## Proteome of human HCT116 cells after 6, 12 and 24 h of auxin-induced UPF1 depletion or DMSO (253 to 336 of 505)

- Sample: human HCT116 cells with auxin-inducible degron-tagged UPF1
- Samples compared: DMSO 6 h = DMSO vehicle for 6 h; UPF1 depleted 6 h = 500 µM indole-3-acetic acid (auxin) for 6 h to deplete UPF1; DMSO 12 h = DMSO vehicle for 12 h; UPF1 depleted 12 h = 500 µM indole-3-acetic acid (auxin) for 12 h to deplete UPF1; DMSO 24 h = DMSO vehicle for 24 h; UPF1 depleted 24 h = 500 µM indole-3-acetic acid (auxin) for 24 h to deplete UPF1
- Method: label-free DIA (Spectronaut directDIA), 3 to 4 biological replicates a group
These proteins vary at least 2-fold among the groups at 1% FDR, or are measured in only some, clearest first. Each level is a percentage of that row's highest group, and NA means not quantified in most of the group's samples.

gene_name,DMSO 6 h,UPF1 depleted 6 h,DMSO 12 h,UPF1 depleted 12 h,DMSO 24 h,UPF1 depleted 24 h
DUSP4,100,82,73,62,43,55
SYVN1,49,58,46,77,52,100
AKAP11,99,87,100,72,93,46
KCTD5,60,79,57,91,48,100
PITPNC1,55,48,92,100,73,84
SELENOK,43,46,42,67,50,100
GDA,50,57,70,92,56,100
TMEM132A,90,82,84,60,100,44
ELFN2,100,87,92,67,90,50
PPP1R35,33,46,41,54,34,100
NDRG1,49,49,85,100,64,85
ARFRP1,46,54,45,61,49,100
DNAJB2,44,56,45,85,48,100
KNL1,100,96,86,72,89,49
RBBP8,100,97,97,70,100,41
A0A2R8YCV2,44,31,31,41,33,100
TP53I3,47,46,59,67,47,100
IBTK,48,55,55,81,43,100
ETV6,100,92,87,74,93,47
CHCHD2,89,73,82,54,100,50
KIF20B,93,100,73,71,86,49
BAK1,47,50,36,41,38,100
MSX1,98,83,100,80,90,34
SORT1,100,85,78,69,99,46
PLAU,59,100,70,78,48,92
ELF1,100,96,86,67,79,48
GTPBP2,44,51,40,81,47,100
SUFU,78,75,98,69,100,50
PTCD2,55,61,44,68,58,100
BNIP1,59,65,49,64,59,100
ATF6B,98,100,78,70,88,40
DOLPP1,45,48,36,54,44,100
LDAF1,47,50,43,64,52,100
CYP4F11,58,57,51,69,49,100
EGFL7,87,86,86,65,100,49
FCHSD1,43,56,48,85,43,100
NMU,84,68,80,50,100,33
C19orf54,49,43,57,69,49,100
CST6,100,85,66,33,58,38
PCDH1,72,71,64,50,82,100
TNS3,92,90,100,86,88,43
BAG1,47,53,55,72,49,100
R3HDM4,29,32,40,53,34,100
AKAP3,39,46,44,65,41,100
TMEM87A,58,64,49,74,54,100
VGF,55,42,52,51,39,100
SKP2,100,94,99,67,96,46
TTC38,64,61,100,83,65,44
NAGS,35,52,41,68,45,100
GORAB,42,53,42,90,39,100
CHCHD10,100,86,89,58,92,37
CEP55,78,77,100,87,92,50
ZNF367,98,92,89,75,100,37
FAAP20,92,100,98,90,88,42
HSPA13,53,60,49,70,58,100
KNSTRN,95,100,98,81,94,48
TUFT1,40,100,55,64,24,63
APLF,42,50,44,66,43,100
TRAF7,48,56,59,77,52,100
CENPJ,41,74,54,100,49,88
TRNP1,44,91,44,100,41,63
ADGRL1,90,87,79,74,100,25
NOTCH3,97,89,72,53,100,49
TXNL4B,46,65,52,87,40,100
ALAD,49,56,64,89,56,100
GPAT3,58,58,50,65,60,100
MSH5-SAPCD1,28,42,22,100,40,88
NPW,100,77,79,49,92,49
STYK1,51,100,42,61,51,96
ZNF512B,97,97,92,80,100,50
MICA,61,62,45,64,55,100
SLC38A2,87,100,60,85,48,56
PRR11,92,100,78,60,98,48
FBRSL1,75,67,100,69,72,47
RBPMS2,89,87,87,67,100,49
CDC7,100,83,93,62,84,49
CBLC,46,72,50,100,41,85
SPG11,43,57,50,84,45,100
FYTTD1,100,89,84,64,82,48
CLK3,69,74,48,59,63,100
TCF12,74,75,100,80,83,46
CLK4,28,33,29,33,29,100
FBXL15,40,44,51,59,53,100
BOD1,67,76,100,86,82,37